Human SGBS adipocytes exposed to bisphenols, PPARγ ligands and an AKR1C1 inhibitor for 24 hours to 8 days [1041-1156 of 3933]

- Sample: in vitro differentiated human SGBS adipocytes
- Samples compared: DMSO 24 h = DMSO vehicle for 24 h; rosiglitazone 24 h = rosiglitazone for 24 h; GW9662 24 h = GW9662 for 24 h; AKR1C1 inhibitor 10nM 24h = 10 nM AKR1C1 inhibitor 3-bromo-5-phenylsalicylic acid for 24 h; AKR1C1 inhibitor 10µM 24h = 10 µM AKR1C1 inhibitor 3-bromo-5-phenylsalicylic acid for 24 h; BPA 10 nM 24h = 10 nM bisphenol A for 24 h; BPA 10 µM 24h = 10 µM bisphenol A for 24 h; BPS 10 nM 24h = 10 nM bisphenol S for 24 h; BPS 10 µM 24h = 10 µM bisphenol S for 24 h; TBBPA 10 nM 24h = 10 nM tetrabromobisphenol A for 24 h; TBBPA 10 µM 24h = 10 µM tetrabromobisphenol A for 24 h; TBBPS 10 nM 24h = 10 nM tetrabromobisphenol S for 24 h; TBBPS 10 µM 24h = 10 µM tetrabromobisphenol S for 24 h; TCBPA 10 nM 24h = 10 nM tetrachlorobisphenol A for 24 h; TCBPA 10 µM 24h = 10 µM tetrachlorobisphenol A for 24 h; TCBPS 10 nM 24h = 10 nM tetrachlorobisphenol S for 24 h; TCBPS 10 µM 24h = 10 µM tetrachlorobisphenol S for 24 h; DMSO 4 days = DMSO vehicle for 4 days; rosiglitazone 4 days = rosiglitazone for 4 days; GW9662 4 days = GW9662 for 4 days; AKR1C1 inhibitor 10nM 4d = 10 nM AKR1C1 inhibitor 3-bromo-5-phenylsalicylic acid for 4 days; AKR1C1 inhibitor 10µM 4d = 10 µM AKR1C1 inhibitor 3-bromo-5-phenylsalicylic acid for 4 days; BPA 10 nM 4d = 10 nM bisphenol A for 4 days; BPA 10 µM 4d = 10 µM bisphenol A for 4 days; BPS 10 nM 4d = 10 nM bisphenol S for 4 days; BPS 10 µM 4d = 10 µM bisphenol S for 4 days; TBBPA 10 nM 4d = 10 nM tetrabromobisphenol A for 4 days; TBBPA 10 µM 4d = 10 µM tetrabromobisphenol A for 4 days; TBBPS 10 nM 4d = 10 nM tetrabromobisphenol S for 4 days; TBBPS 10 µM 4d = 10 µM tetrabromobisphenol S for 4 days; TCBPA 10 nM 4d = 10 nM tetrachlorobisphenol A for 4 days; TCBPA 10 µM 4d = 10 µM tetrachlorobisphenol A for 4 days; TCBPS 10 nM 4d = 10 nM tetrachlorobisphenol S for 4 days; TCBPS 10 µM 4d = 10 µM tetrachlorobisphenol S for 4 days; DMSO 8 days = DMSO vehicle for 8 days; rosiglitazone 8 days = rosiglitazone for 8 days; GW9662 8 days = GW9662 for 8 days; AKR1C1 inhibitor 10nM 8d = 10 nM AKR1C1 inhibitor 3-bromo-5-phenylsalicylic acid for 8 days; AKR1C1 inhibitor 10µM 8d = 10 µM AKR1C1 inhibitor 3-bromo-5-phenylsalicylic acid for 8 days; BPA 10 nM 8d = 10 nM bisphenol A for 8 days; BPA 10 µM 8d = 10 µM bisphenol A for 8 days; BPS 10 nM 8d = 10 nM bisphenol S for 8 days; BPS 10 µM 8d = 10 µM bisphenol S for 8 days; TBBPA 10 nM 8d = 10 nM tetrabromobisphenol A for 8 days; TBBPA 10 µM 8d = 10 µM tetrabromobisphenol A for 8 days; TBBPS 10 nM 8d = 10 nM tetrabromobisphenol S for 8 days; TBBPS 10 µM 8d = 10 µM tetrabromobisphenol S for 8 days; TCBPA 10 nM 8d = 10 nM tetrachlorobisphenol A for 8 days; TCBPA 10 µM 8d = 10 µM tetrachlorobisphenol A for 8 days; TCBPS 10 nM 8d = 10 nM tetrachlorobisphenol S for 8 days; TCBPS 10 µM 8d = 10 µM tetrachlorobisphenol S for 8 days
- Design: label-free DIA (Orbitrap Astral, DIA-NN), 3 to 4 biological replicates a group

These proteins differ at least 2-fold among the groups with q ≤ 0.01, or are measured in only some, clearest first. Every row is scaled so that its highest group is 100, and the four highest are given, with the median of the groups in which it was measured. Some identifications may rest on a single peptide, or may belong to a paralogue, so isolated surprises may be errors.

KRT19: TBBPA 10 µM 8d (100), AKR1C1 inhibitor 10nM 24h (94), TCBPA 10 µM 24h (93), DMSO 24 h (90), median of 51 (59); APP: TBBPA 10 µM 8d (100), TCBPA 10 µM 8d (51), BPA 10 µM 8d (49), TBBPA 10 µM 4d (49), median of 51 (44); ATP2B1: TBBPA 10 µM 8d (100), TCBPA 10 µM 8d (69), TCBPA 10 µM 4d (64), TBBPA 10 µM 4d (61), median of 51 (52); PDE8A: rosiglitazone 4 days (100), rosiglitazone 24 h (93), TBBPS 10 µM 8d (92), rosiglitazone 8 days (92), median of 51 (65); PHPT1: BPA 10 µM 24h (100), TBBPA 10 nM 24h (84), TCBPA 10 µM 24h (70), TCBPA 10 nM 24h (68), median of 51 (31); SECISBP2L: rosiglitazone 24 h (100), TBBPS 10 µM 4d (94), TBBPS 10 µM 24h (91), TCBPS 10 µM 4d (89), median of 51 (62); MRPL46: TBBPS 10 µM 8d (100), TCBPA 10 nM 24h (84), TBBPA 10 µM 24h (84), BPA 10 µM 24h (79), median of 51 (57); STBD1: DMSO 24 h (100), rosiglitazone 8 days (79), TBBPS 10 nM 24h (73), AKR1C1 inhibitor 10nM 24h (69), median of 51 (45); ALDH5A1: rosiglitazone 8 days (100), TBBPS 10 µM 8d (95), TCBPS 10 µM 8d (92), AKR1C1 inhibitor 10µM 8d (81), median of 51 (57); RAB29: TBBPS 10 nM 8d (100), BPA 10 µM 8d (98), TCBPA 10 nM 8d (92), TBBPA 10 nM 8d (90), median of 51 (70); ECM2: DMSO 8 days (100), TCBPS 10 nM 8d (98), TBBPS 10 nM 8d (98), BPA 10 nM 8d (94), median of 50 (57); TRIM26: TCBPA 10 µM 24h (100), DMSO 24 h (98), GW9662 24 h (97), BPS 10 µM 24h (97), median of 51 (84); SLC25A25: TBBPA 10 µM 8d (100), TCBPA 10 µM 8d (93), rosiglitazone 8 days (75), TCBPA 10 µM 4d (72), median of 51 (44); NRP2: TCBPA 10 nM 4d (100), GW9662 4 days (89), TBBPS 10 nM 4d (88), TCBPA 10 µM 24h (87), median of 51 (71); ELP3: TCBPS 10 µM 4d (100), rosiglitazone 4 days (99), BPS 10 nM 24h (99), TCBPS 10 µM 8d (98), median of 51 (84); BLTP1: AKR1C1 inhibitor 10nM 8d (100), BPA 10 µM 8d (96), DMSO 8 days (96), TCBPS 10 nM 8d (96), median of 51 (77); HLA-B: rosiglitazone 8 days (100), rosiglitazone 4 days (55), DMSO 24 h (50), TBBPA 10 µM 8d (47), median of 51 (35); HMGN1: DMSO 24 h (100), rosiglitazone 24 h (78), GW9662 24 h (70), TBBPA 10 µM 8d (61), median of 51 (38); SMG5: TCBPS 10 µM 8d (100), rosiglitazone 8 days (95), AKR1C1 inhibitor 10µM 8d (93), TCBPS 10 µM 4d (93), median of 51 (76); LPAR1: TBBPA 10 µM 8d (100), GW9662 24 h (77), TBBPA 10 µM 4d (75), DMSO 24 h (74), median of 51 (59); LGALS9: TCBPS 10 nM 8d (100), TBBPS 10 nM 8d (92), BPA 10 nM 4d (82), TCBPA 10 nM 4d (80), median of 35 (43); MT-ATP8: BPS 10 µM 4d (100), TBBPS 10 µM 4d (94), TCBPS 10 µM 4d (94), TBBPS 10 nM 4d (92), median of 51 (55); LIN7A: TBBPA 10 µM 8d (100), TCBPA 10 µM 8d (83), BPA 10 µM 8d (79), BPA 10 nM 8d (77), median of 51 (61); CORO2B: AKR1C1 inhibitor 10nM 8d (100), AKR1C1 inhibitor 10nM 24h (99), BPA 10 nM 8d (96), BPS 10 nM 8d (92), median of 51 (56); REEP6: TBBPS 10 µM 8d (100), TBBPS 10 µM 4d (72), TCBPS 10 µM 8d (61), rosiglitazone 8 days (58), median of 51 (39); FBXW11: TBBPS 10 µM 4d (100), TBBPS 10 nM 4d (98), AKR1C1 inhibitor 10µM 4d (95), TCBPS 10 µM 4d (94), median of 51 (86); SASH1: TBBPA 10 µM 8d (100), TCBPA 10 µM 8d (96), BPA 10 µM 8d (78), BPA 10 nM 8d (76), median of 51 (56); TMEM165: DMSO 24 h (100), GW9662 24 h (99), BPS 10 µM 24h (99), TCBPS 10 nM 24h (96), median of 51 (63); SELENOO: rosiglitazone 24 h (100), GW9662 24 h (93), BPS 10 µM 24h (92), TBBPS 10 µM 24h (91), median of 51 (79); BTN3A1: TBBPA 10 µM 8d (100), BPA 10 nM 8d (74), BPS 10 nM 8d (70), TCBPA 10 µM 8d (66), median of 51 (42).
GLT8D1: BPA 10 nM 8d (100), TCBPS 10 nM 8d (95), TCBPA 10 µM 8d (95), BPA 10 µM 8d (92), median of 51 (72); CAPRIN1: TBBPS 10 µM 24h (100), rosiglitazone 24 h (98), TCBPS 10 µM 24h (97), BPS 10 µM 24h (94), median of 51 (80); DUS2: rosiglitazone 8 days (100), TCBPS 10 µM 8d (93), rosiglitazone 4 days (90), TBBPS 10 µM 8d (84), median of 51 (61); SERF2: TBBPA 10 µM 8d (100), BPS 10 nM 4d (82), TBBPA 10 µM 4d (79), TCBPA 10 µM 4d (78), median of 51 (49); ADCY6: TCBPS 10 nM 8d (100), DMSO 8 days (99), AKR1C1 inhibitor 10µM 8d (98), GW9662 8 days (97), median of 51 (77); ACAD10: BPA 10 µM 8d (100), TCBPA 10 µM 8d (99), BPS 10 nM 8d (98), TCBPS 10 nM 8d (98), median of 51 (81); ABHD5: rosiglitazone 8 days (100), TBBPS 10 µM 8d (75), GW9662 8 days (72), DMSO 8 days (70), median of 51 (52); MRPL40: rosiglitazone 8 days (100), rosiglitazone 4 days (98), TCBPA 10 µM 4d (98), TBBPS 10 µM 4d (98), median of 51 (87); ALDH1L1: TCBPS 10 nM 8d (100), AKR1C1 inhibitor 10µM 8d (99), TBBPS 10 nM 8d (99), TCBPA 10 nM 8d (98), median of 51 (74); MTERF2: rosiglitazone 4 days (100), TBBPS 10 µM 8d (90), rosiglitazone 8 days (89), BPS 10 µM 8d (86), median of 51 (63); AGT: GW9662 24 h (100), TCBPS 10 nM 24h (96), DMSO 24 h (89), AKR1C1 inhibitor 10µM 24h (87), median of 51 (59); NMNAT1: rosiglitazone 8 days (100), DMSO 24 h (100), rosiglitazone 24 h (97), BPS 10 µM 4d (93), median of 51 (82); DGKA: TBBPA 10 µM 8d (100), TCBPA 10 µM 4d (78), BPA 10 nM 8d (78), BPS 10 nM 8d (76), median of 51 (63); PPIP5K1: rosiglitazone 8 days (100), rosiglitazone 4 days (89), rosiglitazone 24 h (76), TCBPS 10 µM 8d (74), median of 51 (57); SCAI: TBBPS 10 nM 8d (100), TCBPS 10 µM 8d (99), TBBPA 10 nM 8d (98), TBBPS 10 µM 8d (97), median of 51 (75); MAP1LC3A: TBBPA 10 µM 8d (100), TCBPA 10 µM 8d (62), TCBPA 10 µM 4d (60), TBBPA 10 µM 4d (56), median of 51 (44); GRAMD2B: DMSO 24 h (100), BPA 10 µM 24h (92), GW9662 24 h (92), BPA 10 nM 24h (92), median of 51 (58); DTX1: rosiglitazone 24 h (100), TBBPS 10 µM 4d (95), AKR1C1 inhibitor 10µM 8d (95), TBBPS 10 µM 8d (93), median of 51 (70); OSBPL6: TBBPA 10 µM 8d (100), TCBPA 10 µM 8d (78), TBBPA 10 µM 4d (77), TCBPA 10 µM 4d (70), median of 51 (45); GRPEL1: GW9662 24 h (100), rosiglitazone 24 h (100), BPS 10 µM 24h (96), rosiglitazone 4 days (94), median of 51 (72); CNST: rosiglitazone 8 days (100), rosiglitazone 4 days (87), TBBPS 10 µM 8d (72), rosiglitazone 24 h (68), median of 51 (43); TSPAN3: TBBPS 10 µM 4d (100), TBBPA 10 µM 4d (93), TBBPS 10 µM 24h (92), TCBPS 10 nM 24h (89), median of 51 (67); TCEA1: TBBPA 10 µM 8d (100), TCBPA 10 µM 8d (98), TBBPA 10 µM 4d (89), TCBPA 10 µM 4d (85), median of 51 (44); PLEC: TBBPA 10 µM 8d (100), TCBPA 10 µM 8d (86), BPA 10 nM 8d (82), TCBPA 10 µM 4d (79), median of 51 (62); EDIL3: TBBPA 10 µM 8d (100), TCBPA 10 µM 8d (77), BPA 10 nM 8d (65), BPS 10 nM 8d (65), median of 51 (47); SMPDL3A: GW9662 4 days (100), GW9662 24 h (97), TCBPS 10 nM 8d (97), DMSO 24 h (96), median of 51 (80); GTPBP10: AKR1C1 inhibitor 10µM 24h (100), rosiglitazone 4 days (100), GW9662 24 h (100), DMSO 24 h (100), median of 51 (79); TIMM17A: DMSO 24 h (100), GW9662 24 h (98), rosiglitazone 24 h (96), TCBPS 10 µM 24h (94), median of 51 (71); CFD: rosiglitazone 24 h (100), rosiglitazone 8 days (91), TCBPS 10 µM 8d (87), GW9662 24 h (86), median of 51 (59); CRIP1: TBBPA 10 µM 8d (100), TCBPA 10 µM 8d (67), TBBPA 10 µM 4d (64), TCBPA 10 µM 4d (61), median of 51 (43).
LAMP2: TBBPA 10 µM 8d (100), BPA 10 nM 8d (70), BPA 10 µM 8d (66), TCBPA 10 µM 8d (65), median of 51 (49); ANKRD52: BPS 10 µM 24h (100), TBBPS 10 nM 24h (98), DMSO 24 h (96), rosiglitazone 24 h (96), median of 51 (73); RRP1B: rosiglitazone 24 h (100), DMSO 24 h (100), BPS 10 nM 24h (98), AKR1C1 inhibitor 10nM 24h (95), median of 51 (70); AVEN: BPS 10 µM 8d (100), rosiglitazone 8 days (99), TCBPS 10 µM 8d (97), TBBPS 10 µM 4d (95), median of 51 (83); MICALL2: BPA 10 nM 8d (100), BPA 10 µM 8d (97), BPS 10 nM 8d (91), TCBPS 10 nM 8d (90), median of 51 (65); SPAG1: rosiglitazone 4 days (100), TBBPS 10 µM 8d (97), rosiglitazone 8 days (90), TCBPS 10 µM 4d (86), median of 51 (51); PDGFRA: BPS 10 µM 24h (100), TCBPA 10 µM 8d (94), TCBPS 10 nM 24h (91), TCBPA 10 µM 24h (89), median of 50 (59); MMP14: TCBPA 10 µM 8d (100), TBBPA 10 µM 8d (98), BPA 10 nM 8d (90), BPA 10 µM 8d (90), median of 51 (63); EPS8: TBBPA 10 µM 8d (100), DMSO 8 days (67), TCBPA 10 µM 8d (66), BPA 10 nM 8d (62), median of 51 (52); SNX3: TCBPS 10 µM 4d (100), TCBPS 10 µM 8d (98), TBBPS 10 µM 24h (96), TBBPS 10 nM 24h (96), median of 51 (89); HNRNPL: AKR1C1 inhibitor 10nM 24h (100), AKR1C1 inhibitor 10µM 24h (96), DMSO 24 h (71), TBBPS 10 µM 24h (68), median of 51 (46); CCDC134: AKR1C1 inhibitor 10nM 8d (100), TCBPA 10 nM 8d (95), TBBPS 10 nM 8d (95), BPA 10 µM 8d (94), median of 51 (82); OXA1L: GW9662 4 days (100), AKR1C1 inhibitor 10nM 24h (91), GW9662 24 h (91), AKR1C1 inhibitor 10µM 24h (89), median of 51 (81); ELAC2: rosiglitazone 8 days (100), TCBPA 10 µM 24h (99), GW9662 8 days (99), rosiglitazone 24 h (97), median of 51 (90); PNN: DMSO 24 h (100), TBBPS 10 µM 24h (77), TBBPS 10 nM 24h (77), BPS 10 µM 24h (76), median of 51 (52); PRKACA: rosiglitazone 24 h (100), rosiglitazone 8 days (98), GW9662 24 h (90), DMSO 24 h (87), median of 51 (58); ENG: DMSO 4 days (100), GW9662 4 days (93), BPA 10 nM 4d (86), BPA 10 nM 8d (85), median of 51 (73); RAB34: TBBPA 10 µM 8d (100), TCBPA 10 µM 8d (79), TCBPA 10 µM 4d (73), BPS 10 nM 8d (72), median of 51 (58); PLEKHB2: TBBPA 10 µM 8d (100), TCBPA 10 nM 24h (62), TCBPA 10 µM 4d (56), TCBPA 10 µM 8d (56), median of 51 (37); ARFGAP2: rosiglitazone 24 h (100), DMSO 24 h (99), TCBPS 10 µM 24h (92), TBBPS 10 µM 24h (91), median of 51 (75); SLC4A2: TCBPA 10 nM 8d (100), TCBPS 10 nM 4d (100), TBBPS 10 nM 8d (97), BPA 10 nM 4d (97), median of 51 (81); PDZRN3: BPA 10 nM 4d (100), BPA 10 µM 8d (100), TBBPS 10 nM 8d (98), BPS 10 nM 8d (98), median of 51 (58); DNAJC30: rosiglitazone 4 days (100), DMSO 24 h (96), rosiglitazone 8 days (90), GW9662 24 h (87), median of 51 (74); LMO7: AKR1C1 inhibitor 10nM 24h (100), BPA 10 nM 24h (93), AKR1C1 inhibitor 10nM 4d (89), TBBPA 10 µM 8d (89), median of 51 (72); PTPRF: TCBPA 10 µM 8d (100), TBBPA 10 µM 4d (85), TCBPA 10 µM 4d (77), BPA 10 µM 8d (50), median of 51 (44); CFH: TCBPS 10 µM 8d (100), GW9662 24 h (87), TCBPS 10 µM 4d (82), TBBPS 10 µM 4d (81), median of 51 (67); TXNDC5: TCBPA 10 nM 24h (100), BPA 10 nM 24h (100), BPA 10 µM 24h (95), TBBPA 10 nM 24h (94), median of 51 (69); ELP1: rosiglitazone 24 h (100), rosiglitazone 8 days (98), TCBPS 10 µM 24h (97), BPS 10 µM 24h (96), median of 51 (82); ADHFE1: TBBPS 10 µM 8d (100), TBBPA 10 nM 8d (95), TBBPS 10 nM 8d (95), AKR1C1 inhibitor 10µM 8d (91), median of 51 (67); UBAP1: BPA 10 nM 24h (100), TCBPS 10 µM 4d (92), BPS 10 nM 24h (84), BPS 10 µM 24h (75), median of 51 (58).
HTRA1: BPA 10 nM 8d (100), TBBPA 10 µM 8d (99), AKR1C1 inhibitor 10nM 24h (91), BPS 10 nM 8d (90), median of 51 (58); OSBPL5: AKR1C1 inhibitor 10nM 8d (100), BPS 10 nM 8d (100), BPA 10 µM 4d (96), BPA 10 µM 8d (95), median of 51 (80); PYGM: TCBPS 10 nM 8d (100), TBBPS 10 nM 8d (98), TCBPA 10 nM 8d (91), BPS 10 nM 8d (91), median of 51 (51); CANX: TBBPA 10 µM 8d (100), TCBPA 10 µM 8d (66), TBBPA 10 µM 4d (60), TCBPA 10 µM 4d (57), median of 51 (45); PLOD1: BPA 10 µM 8d (100), BPA 10 nM 8d (99), BPS 10 nM 8d (98), AKR1C1 inhibitor 10nM 8d (97), median of 51 (75); ARFGAP3: TBBPA 10 µM 8d (100), TCBPA 10 µM 8d (82), TBBPA 10 µM 4d (71), TCBPA 10 µM 4d (65), median of 51 (49); CNTFR: rosiglitazone 8 days (100), rosiglitazone 4 days (86), rosiglitazone 24 h (79), AKR1C1 inhibitor 10µM 24h (78), median of 51 (58); PEX3: rosiglitazone 8 days (100), TBBPS 10 µM 4d (98), TCBPS 10 µM 4d (90), TBBPS 10 µM 8d (90), median of 51 (71); LGALS12: BPS 10 µM 24h (100), AKR1C1 inhibitor 10µM 24h (99), BPA 10 µM 8d (99), AKR1C1 inhibitor 10µM 4d (98), median of 51 (85); SCP2: TBBPS 10 µM 8d (100), rosiglitazone 8 days (99), TCBPS 10 µM 24h (91), rosiglitazone 4 days (90), median of 51 (71); UBE2Z: TBBPA 10 µM 8d (100), TCBPA 10 µM 8d (72), BPS 10 nM 8d (63), TCBPA 10 µM 4d (63), median of 51 (52); ECHDC2: rosiglitazone 8 days (100), TCBPS 10 µM 8d (78), AKR1C1 inhibitor 10nM 8d (71), TBBPS 10 µM 8d (70), median of 51 (52); C19orf12: TBBPS 10 µM 8d (100), TCBPS 10 µM 8d (82), TBBPS 10 µM 4d (73), TCBPS 10 µM 4d (73), median of 51 (44); TRIOBP: TCBPS 10 nM 8d (100), DMSO 8 days (99), BPA 10 nM 8d (99), TBBPS 10 nM 8d (97), median of 51 (72); PSAT1: TCBPA 10 µM 8d (100), TBBPA 10 µM 8d (94), TBBPA 10 µM 4d (78), TCBPA 10 µM 4d (77), median of 51 (42); CIAPIN1: TBBPS 10 nM 24h (100), TBBPS 10 µM 24h (99), TCBPS 10 µM 8d (98), rosiglitazone 8 days (98), median of 51 (83); RPS21: BPS 10 nM 24h (100), BPA 10 nM 24h (99), BPS 10 µM 24h (96), TBBPA 10 nM 24h (95), median of 51 (66); HTATIP2: TBBPA 10 µM 8d (100), TCBPA 10 µM 8d (93), BPA 10 µM 8d (74), TBBPA 10 µM 4d (71), median of 51 (53); TBC1D20: TBBPA 10 µM 8d (100), TCBPA 10 µM 8d (84), TBBPA 10 µM 4d (76), TCBPA 10 µM 4d (75), median of 51 (49); TGM2: TBBPS 10 µM 8d (100), TCBPS 10 µM 8d (98), rosiglitazone 8 days (98), AKR1C1 inhibitor 10µM 8d (77), median of 51 (54); QPCTL: TCBPS 10 µM 8d (100), DMSO 24 h (97), TBBPS 10 µM 8d (96), rosiglitazone 4 days (96), median of 51 (88); ANKRD13A: BPA 10 µM 8d (100), BPA 10 µM 4d (100), rosiglitazone 24 h (99), DMSO 8 days (99), median of 51 (90); AKR1C1: BPS 10 µM 8d (100), TCBPS 10 µM 8d (87), BPA 10 µM 8d (74), DMSO 8 days (72), median of 51 (43); BNIP3L: TBBPA 10 nM 4d (100), DMSO 24 h (89), TCBPS 10 nM 4d (89), TBBPS 10 nM 4d (83), median of 51 (71); SPCS1: DMSO 24 h (100), rosiglitazone 24 h (57), TBBPA 10 µM 8d (46), GW9662 24 h (42), median of 51 (23); RAB31: TBBPA 10 µM 8d (100), TCBPA 10 µM 8d (97), BPS 10 nM 8d (86), BPA 10 nM 8d (84), median of 51 (61).